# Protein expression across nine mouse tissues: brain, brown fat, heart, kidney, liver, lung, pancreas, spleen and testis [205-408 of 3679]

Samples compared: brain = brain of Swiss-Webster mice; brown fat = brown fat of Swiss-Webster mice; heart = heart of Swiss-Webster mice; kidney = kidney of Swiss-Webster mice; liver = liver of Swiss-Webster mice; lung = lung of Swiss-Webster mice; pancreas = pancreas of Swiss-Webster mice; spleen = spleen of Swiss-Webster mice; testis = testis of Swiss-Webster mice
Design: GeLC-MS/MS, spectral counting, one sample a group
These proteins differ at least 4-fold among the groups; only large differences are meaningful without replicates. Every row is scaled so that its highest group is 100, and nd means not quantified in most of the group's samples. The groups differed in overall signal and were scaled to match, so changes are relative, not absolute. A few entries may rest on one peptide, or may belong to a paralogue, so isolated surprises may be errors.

gene,name,brain,brown fat,heart,kidney,liver,lung,pancreas,spleen,testis
Opa1,"Dynamin-like GTPase OPA1, mitochondrial",49,100,53,31,20,12,9,11,13
Pdia4,Protein disulfide-isomerase A4,23,30,19,29,63,37,100,30,44
Pygl,"Glycogen phosphorylase, liver form",1,100,1,10,72,12,nd,7,1
Slc4a1,Band 3 anion transport protein,nd,53,41,17,19,65,1,100,1
Slc25a5,ADP/ATP translocase 2,24,87,100,88,39,26,59,27,13
Apob,Apolipoprotein B-100,6,86,63,32,100,39,3,25,3
Ldha,L-lactate dehydrogenase A chain,61,100,93,51,57,29,19,39,27
Etfb,Electron transfer flavoprotein subunit beta,25,89,100,41,37,24,27,12,10
Aoc3,Amine oxidase [copper-containing] 3,nd,100,12,1,nd,4,4,<1,9
Cyfip2,Cytoplasmic FMR1-interacting protein 2,100,14,12,16,6,25,27,33,10
LOC100043974,Nuclear autoantigenic sperm protein,<1,1,5,2,3,4,<1,20,100
Mdn1,Midasin homolog,12,4,nd,12,9,<1,<1,58,100
Mccc1,"Methylcrotonoyl-CoA carboxylase subunit alpha, mitochondrial",11,100,32,42,29,10,19,5,4
Pdia6,Protein disulfide-isomerase A6,11,18,11,16,18,17,100,16,25
Eif5a,Eukaryotic translation initiation factor 5A-1,25,18,17,19,29,21,100,37,32
Got2,"Aspartate aminotransferase, mitochondrial",77,24,100,43,55,27,34,22,16
Hspa4l,Heat shock 70 kDa protein 4L,49,24,25,19,10,18,3,11,100
Syne2,Nesprin-2,<1,42,5,100,16,11,nd,16,67
Cbr2,Carbonyl reductase [NADPH] 2,<1,4,7,4,nd,100,2,<1,3
Atp1a2,Sodium/potassium-transporting ATPase subunit alpha-2,100,72,40,<1,nd,6,nd,nd,2
Acsm2,"Acyl-coenzyme A synthetase ACSM2, mitochondrial",nd,nd,nd,100,8,nd,nd,nd,nd
Slc4a4,Electrogenic sodium bicarbonate cotransporter 1,29,18,2,100,8,nd,nd,nd,nd
Mdh1,"Malate dehydrogenase, cytoplasmic",65,52,100,40,36,15,19,14,10
Brp44,Brain protein 44,17,100,60,36,29,4,6,2,12
Decr1,"2,4-dienoyl-CoA reductase [(3E)-enoyl-CoA-producing], mitochondrial",7,100,96,28,39,12,5,9,4
Es1,Liver carboxylesterase N,4,100,58,27,40,50,16,13,27
Ogdhl,oxoglutarate dehydrogenase-like,35,nd,100,3,nd,nd,nd,nd,16
Asns,Asparagine synthetase [glutamine-hydrolyzing],6,6,nd,nd,nd,<1,100,11,16
Rps3,Small ribosomal subunit protein uS3,17,31,34,30,30,39,100,30,12
Lamc1,Laminin subunit gamma-1,1,73,100,11,1,39,23,2,3
Hk2,Hexokinase-2,nd,100,58,<1,nd,6,<1,2,15
Pygb,"Glycogen phosphorylase, brain form",60,42,100,24,19,29,13,19,30
Nckap1,Nck-associated protein 1,100,22,25,18,15,43,22,3,11
Cdh16,Cadherin-16,nd,nd,1,100,2,<1,nd,nd,nd
Hsd17b4,Peroxisomal multifunctional enzyme type 2,20,74,44,51,100,27,2,13,35
Snap91,Clathrin coat assembly protein AP180,100,7,3,2,3,1,nd,2,<1
Ndufs2,"NADH dehydrogenase [ubiquinone] iron-sulfur protein 2, mitochondrial",7,100,93,37,15,10,17,14,17
Plec1,Plectin-1,91,96,68,61,18,100,28,60,74
S3-12,Protein KIAA1881,<1,70,100,nd,nd,2,<1,nd,nd
Pdzk1,Na(+)/H(+) exchange regulatory cofactor NHE-RF3,nd,nd,nd,100,17,nd,nd,nd,nd
Pdha1,"Pyruvate dehydrogenase E1 component subunit alpha, somatic form, mitochondrial",45,100,83,33,16,16,20,15,4
Larp1,La-related protein 1,8,2,1,<1,11,5,100,16,20
Sardh,"Sarcosine dehydrogenase, mitochondrial",5,4,nd,47,100,4,47,1,<1
Ehd2,EH domain-containing protein 2,2,100,59,8,<1,74,22,6,11
Anpep,Aminopeptidase N,6,20,29,100,26,33,78,14,8
Eif5b,Eukaryotic translation initiation factor 5B,8,10,14,13,12,17,100,27,38
Pgam2,Phosphoglycerate mutase 2,8,37,100,20,6,17,2,2,23
Mttp,Microsomal triglyceride transfer protein large subunit,nd,<1,nd,4,100,<1,nd,nd,3
Dpyd,Dihydropyrimidine dehydrogenase [NADP(+)],nd,10,nd,6,100,nd,nd,nd,nd
Htt,Huntingtin,100,59,20,50,42,30,41,36,63
Aldoc,Fructose-bisphosphate aldolase C,100,2,nd,2,4,nd,nd,<1,3
Ndufa10,"NADH dehydrogenase [ubiquinone] 1 alpha subcomplex subunit 10, mitochondrial",13,66,100,40,21,14,28,13,15
Tufm,"Elongation factor Tu, mitochondrial",25,81,100,50,29,14,28,23,19
Acat1,"Acetyl-CoA acetyltransferase, mitochondrial",45,100,74,55,84,20,35,25,20
Msn,Moesin,23,64,61,74,33,100,17,75,17
Aco1,Cytoplasmic aconitate hydratase,26,100,32,78,70,28,42,19,21
Pfkl,"ATP-dependent 6-phosphofructokinase, liver type",36,100,29,22,12,18,5,19,14
Akr1c6,Estradiol 17 beta-dehydrogenase 5,nd,nd,nd,2,100,3,nd,nd,2
Cnp,"2',3'-cyclic-nucleotide 3'-phosphodiesterase",100,6,2,<1,2,3,8,22,<1
Prss2,Anionic trypsin-2,nd,nd,nd,nd,1,1,100,3,nd
Pgam1,Phosphoglycerate mutase 1,100,60,40,57,36,33,21,19,26
Rpn1,Dolichyl-diphosphooligosaccharide--protein glycosyltransferase subunit 1,15,36,29,37,50,44,100,32,48
Sec16a,Protein transport protein Sec16A,11,3,10,<1,16,12,100,4,30
D10Bwg1379e,Brefeldin A-inhibited guanine nucleotide-exchange protein 3,57,<1,<1,<1,<1,3,100,<1,nd
Idh3b,Tumor-related protein,44,96,100,37,13,12,18,11,8
Spnb3,Putative uncharacterized protein,100,3,<1,7,14,nd,18,<1,5
Gnb1,Guanine nucleotide-binding protein G(I)/G(S)/G(T) subunit beta-1,100,20,20,16,10,34,9,18,16
Slc1a2,Excitatory amino acid transporter 2,100,<1,nd,nd,3,nd,nd,nd,nd
Slc1a3,Excitatory amino acid transporter 1,100,9,nd,2,1,<1,nd,nd,nd
Atp5f1,"ATP synthase subunit b, mitochondrial",30,24,100,45,43,19,29,24,21
Fabp3,"Fatty acid-binding protein, heart",14,54,100,11,2,7,nd,<1,7
Atr,Serine/threonine-protein kinase ATR,nd,4,1,<1,3,<1,2,8,100
Cela3b,Chymotrypsin-like elastase family member 3B,nd,nd,nd,nd,2,<1,100,5,nd
Lonp1,"Lon protease homolog, mitochondrial",29,100,72,46,88,22,24,21,26
Idh3a,"Isocitrate dehydrogenase [NAD] subunit alpha, mitochondrial",42,91,100,34,12,14,14,11,10
Gnb2l1,Guanine nucleotide-binding protein subunit beta-2-like 1,17,38,22,18,31,29,100,43,21
Cela1,Chymotrypsin-like elastase family member 1,nd,nd,nd,nd,3,<1,100,4,nd
Serpina1c,Alpha-1-antitrypsin 1-3,14,100,77,35,49,86,47,29,54
Ank1,Ankyrin-1,50,32,46,22,5,75,6,100,<1
Syne1,Nesprin-1,100,nd,33,5,5,12,2,18,2
Tpi1,Triosephosphate isomerase,100,75,76,58,59,26,31,21,18
Selenbp2,Selenium-binding protein 2,3,33,30,55,50,100,19,19,18
Ephx2,Bifunctional epoxide hydrolase 2,6,78,100,37,92,3,nd,3,<1
Phgdh,D-3-phosphoglycerate dehydrogenase,20,8,1,6,<1,3,100,17,19
Ace,Angiotensin-converting enzyme,11,23,33,70,2,100,20,2,41
Cpamd8,Murinoglobulin-2,5,100,76,38,55,57,33,25,31
Fabp1,"Fatty acid-binding protein, liver",nd,<1,nd,9,100,3,3,nd,<1
Thbs1,Thrombospondin-1,nd,11,17,<1,4,25,nd,100,nd
Pdhb,"Pyruvate dehydrogenase E1 component subunit beta, mitochondrial",41,92,100,34,18,17,9,14,20
Snap25,Synaptosomal-associated protein 25,100,3,nd,nd,nd,nd,nd,nd,nd
Epb4.1l3,Band 4.1-like protein 3,100,5,4,29,<1,5,nd,7,18
Pccb,"Propionyl-CoA carboxylase beta chain, mitochondrial",11,100,34,26,27,11,33,5,7
Rpl6,Large ribosomal subunit protein eL6,7,14,7,14,17,12,100,29,10
Eef1a2,Elongation factor 1-alpha 2,65,23,100,1,nd,5,nd,nd,1
Wdfy4,WD repeat- and FYVE domain-containing protein 4,nd,nd,nd,<1,1,8,<1,100,2
Hmgcs2,"Hydroxymethylglutaryl-CoA synthase, mitochondrial",nd,nd,<1,1,100,1,nd,8,39
Atp2b1,Plasma membrane calcium-transporting ATPase 1,100,13,20,26,5,36,13,9,12
Ncdn,Neurochondrin,100,4,nd,nd,nd,1,nd,3,2
Iqgap2,Ras GTPase-activating-like protein IQGAP2,9,3,4,68,94,15,100,24,26
COX2,Cytochrome c oxidase subunit 2,18,100,95,54,30,33,28,26,25
IPI00118271,831 kDa protein,nd,2,100,nd,nd,<1,<1,nd,<1
Hnrnpu,Heterogeneous nuclear ribonucleoprotein U,23,30,30,30,40,62,49,100,34
Atp2a3,Sarcoplasmic/endoplasmic reticulum calcium ATPase 3,37,64,100,15,11,46,21,44,10
Cyc1,"Cytochrome c1, heme protein, mitochondrial",18,97,100,43,34,21,16,13,13
Oxct1,"Succinyl-CoA:3-ketoacid coenzyme A transferase 1, mitochondrial",78,68,100,91,3,14,12,9,10
Cycs,"Cytochrome c, somatic",55,100,93,51,36,19,36,10,24
Aldh1l2,Mitochondrial 10-formyltetrahydrofolate dehydrogenase,7,3,22,nd,nd,<1,100,1,nd
Dnahc7b,"dynein, axonemal, heavy chain 7B",<1,nd,nd,<1,nd,nd,nd,nd,100
Ctrl,chymotrypsin-like,nd,nd,nd,nd,nd,nd,100,2,nd
Golga4,Golgin subfamily A member 4,22,6,43,47,17,19,100,9,83
Tnc,Tenascin,100,<1,<1,3,<1,5,nd,nd,nd
Idh3g,"Isocitrate dehydrogenase [NAD] subunit gamma 1, mitochondrial",46,100,74,28,12,10,13,11,5
Gatm,"Glycine amidinotransferase, mitochondrial",<1,nd,2,100,3,nd,64,9,15
Lamb1-1,laminin B1 subunit 1,<1,63,100,27,<1,40,25,1,4
Echs1,"Enoyl-CoA hydratase, mitochondrial",31,80,100,51,41,16,16,8,11
Fkbp11,Peptidyl-prolyl cis-trans isomerase FKBP11,nd,<1,<1,1,10,1,100,2,nd
Xdh,Xanthine dehydrogenase/oxidase,<1,59,30,8,34,100,11,17,7
Gpi1,Glucose-6-phosphate isomerase,60,100,59,29,26,34,23,21,26
Slc25a20,Mitochondrial carnitine/acylcarnitine carrier protein,<1,100,57,12,24,4,nd,3,4
Edc4,Enhancer of mRNA-decapping protein 4,22,7,23,6,6,26,35,26,100
Slc25a11,Mitochondrial 2-oxoglutarate/malate carrier protein,17,38,100,36,20,17,17,12,5
Gm15500,60S ribosomal protein L5,3,14,7,22,37,14,100,54,4
Nomo1,BOS complex subunit NOMO1,31,38,43,35,44,34,100,23,38
Gm14456,Translationally-controlled tumor protein,24,23,35,23,39,28,100,45,22
Aldh6a1,"Methylmalonate-semialdehyde/malonate-semialdehyde dehydrogenase [acylating], mitochondrial",23,100,40,82,50,24,40,2,22
Acads,"Short-chain specific acyl-CoA dehydrogenase, mitochondrial",5,100,60,31,38,10,11,8,11
Tdrd6,Tudor domain-containing protein 6,<1,nd,nd,nd,<1,<1,nd,<1,100
Gdi1,Rab GDP dissociation inhibitor alpha,100,28,15,14,11,30,10,15,9
mCG_122533,40S ribosomal protein SA,16,22,31,32,38,31,100,45,16
Ptprc,Receptor-type tyrosine-protein phosphatase C,nd,3,2,2,2,14,<1,100,4
LOC100046684,"ES1 protein homolog, mitochondrial",49,90,100,49,31,15,18,6,9
Suclg1,"Succinate--CoA ligase [ADP/GDP-forming] subunit alpha, mitochondrial",39,100,91,36,32,15,13,16,23
Tubb3,Tubulin beta-3 chain,100,11,3,<1,nd,1,nd,2,29
Mybbp1a,Myb-binding protein 1A,4,13,8,22,31,10,100,52,17
Fah,Fumarylacetoacetase,5,39,11,61,100,15,20,4,4
Gcat,"2-amino-3-ketobutyrate coenzyme A ligase, mitochondrial",4,nd,nd,16,28,<1,100,7,5
Rnh1,Ribonuclease inhibitor,8,22,28,23,20,25,100,31,22
Itgb1,Integrin beta-1,14,42,46,48,27,100,30,32,15
Arg1,Arginase-1,nd,nd,5,<1,100,3,<1,nd,nd
Iars2,"Isoleucine--tRNA ligase, mitochondrial",29,100,93,31,41,18,11,16,24
Mapt,Microtubule-associated protein tau,100,<1,27,5,<1,29,nd,nd,nd
Itpr2,"Inositol 1,4,5-trisphosphate-gated calcium channel ITPR2",nd,100,2,6,24,8,40,25,11
LOC100047429,"ATP synthase subunit O, mitochondrial",40,28,100,58,45,24,38,21,21
Ndufv1,"NADH dehydrogenase [ubiquinone] flavoprotein 1, mitochondrial",8,86,100,47,18,9,32,14,21
Prkcb,Protein kinase C beta type,100,1,nd,2,<1,4,nd,23,1
Por,NADPH--cytochrome P450 reductase,37,80,32,67,100,76,16,28,27
Ap3d1,AP-3 complex subunit delta-1,100,13,16,25,12,34,73,21,27
Ywhag,14-3-3 protein gamma,100,29,57,18,12,18,13,15,13
Tnxb,Tenascin X,nd,100,11,8,9,2,<1,36,nd
Sv2a,Synaptic vesicle glycoprotein 2A,100,1,nd,nd,nd,nd,nd,nd,nd
Cntn1,Contactin-1,100,1,nd,nd,nd,nd,nd,nd,nd
Aifm1,"Apoptosis-inducing factor 1, mitochondrial",18,100,73,59,47,16,23,15,19
Rps23,Small ribosomal subunit protein uS12,2,8,4,9,14,11,100,17,7
Copg,Putative uncharacterized protein,26,34,20,36,52,51,100,42,36
Trio,Triple functional domain protein,100,3,8,nd,<1,3,nd,2,3
Ap2a1,AP-2 complex subunit alpha-1,100,33,24,13,21,31,14,26,32
Rab3a,Ras-related protein Rab-3A,100,4,14,2,2,2,13,<1,1
AU042671,hypothetical protein LOC269700 isoform 1,100,14,11,1,9,10,8,44,36
Plcb1,"1-phosphatidylinositol 4,5-bisphosphate phosphodiesterase beta-1",100,9,nd,7,2,14,13,nd,nd
Lcp1,Plastin-2,7,22,27,19,28,66,18,100,12
Phb,Prohibitin,13,77,100,41,44,29,45,19,23
Spnb1,spectrin beta 1,58,28,81,9,28,90,2,100,6
Nf1,Neurofibromin,100,nd,3,2,<1,6,6,2,26
Pfas,Phosphoribosylformylglycinamidine synthase,32,45,18,27,22,36,100,57,41
Ppib,Peptidyl-prolyl cis-trans isomerase B,13,18,21,23,36,25,100,22,24
Vil1,Villin-1,nd,nd,nd,100,nd,nd,nd,nd,<1
Trap1,"Heat shock protein 75 kDa, mitochondrial",28,100,75,65,45,20,21,30,26
Sec24d,"SEC24 related gene family, member D",nd,5,10,4,49,13,100,5,2
Rab3b,Ras-related protein Rab-3B,100,12,14,9,6,11,23,7,9
Acot11,Acyl-coenzyme A thioesterase 11,12,100,4,12,nd,3,3,<1,nd
Btaf1,TBP-associated factor 170,4,3,2,2,nd,6,7,28,100
Mbp,Myelin basic protein,100,12,nd,1,1,1,nd,1,nd
Tnks1bp1,182 kDa tankyrase-1-binding protein,40,16,26,1,16,100,36,7,2
Gbf1,Golgi-specific brefeldin A-resistance guanine nucleotide exchange factor 1,21,20,27,25,18,28,92,28,100
Dnm1l,Dynamin-1-like protein,100,57,86,36,29,27,19,28,37
Pfkp,"ATP-dependent 6-phosphofructokinase, platelet type",100,69,83,34,1,20,<1,23,36
Dnahc17,"Dynein heavy chain 17, axonemal",nd,nd,nd,<1,<1,<1,nd,<1,100
Idh1,Isocitrate dehydrogenase [NADP] cytoplasmic,38,85,44,90,100,32,39,22,47
Hrc,histidine rich calcium binding protein,nd,5,100,nd,nd,nd,nd,nd,nd
Ywhaq,14-3-3 protein theta,100,29,26,32,19,42,32,21,32
Mtap4,Microtubule-associated protein 4,45,62,95,20,19,100,30,35,61
Ckap5,Cytoskeleton-associated protein 5,100,18,36,6,4,38,41,35,70
Acss1,"Acetyl-coenzyme A synthetase 2-like, mitochondrial",4,100,76,63,nd,15,nd,16,14
Kif13b,kinesin family member 13B,2,21,10,30,52,44,100,15,46
Rpl8,Large ribosomal subunit protein uL2,9,16,15,13,15,12,100,20,5
Gm7589,hypothetical protein,2,4,4,4,15,6,100,16,3
Tars,"Threonyl-tRNA synthetase, cytoplasmic",29,30,28,24,52,29,100,33,26
Atp6v1b2,"V-type proton ATPase subunit B, brain isoform",100,26,10,72,12,35,25,19,32
Anxa5,Annexin A5,56,66,59,29,22,100,42,38,40
Slc25a12,"Electrogenic aspartate/glutamate antiporter SLC25A12, mitochondrial",42,17,100,41,15,24,22,25,9
Gldc,"Glycine dehydrogenase (decarboxylating), mitochondrial",8,nd,nd,32,100,nd,nd,nd,nd
Letm1,Mitochondrial proton/calcium exchanger protein,59,100,86,65,50,27,26,25,19
Atp5c1,"ATP synthase subunit gamma, mitochondrial",40,18,100,40,26,16,32,14,11
Cand2,Cullin-associated NEDD8-dissociated protein 2,1,5,100,<1,nd,7,1,6,14
Nfasc,Neurofascin,100,nd,nd,1,nd,2,7,2,<1
Trim28,Transcription intermediary factor 1-beta,37,29,39,14,43,33,43,59,100
Crat,Carnitine O-acetyltransferase,6,100,72,27,3,10,2,2,27
Zg16,Zymogen granule membrane protein 16,nd,nd,nd,nd,1,<1,100,1,nd
Glul,Glutamine synthetase,100,74,6,26,65,9,3,13,23
Crybg3,Beta/gamma crystallin domain-containing protein 3,nd,nd,<1,nd,nd,2,nd,nd,100
Rps20,Small ribosomal subunit protein uS10,6,6,7,8,9,8,100,9,8
Fermt3,Fermitin family homolog 3,3,6,5,1,2,16,nd,100,<1
Atp2b3,plasma membrane calcium ATPase 3,100,2,5,3,<1,7,2,1,4
Pi4ka,Phosphatidylinositol 4-kinase alpha,100,37,58,36,5,34,32,40,40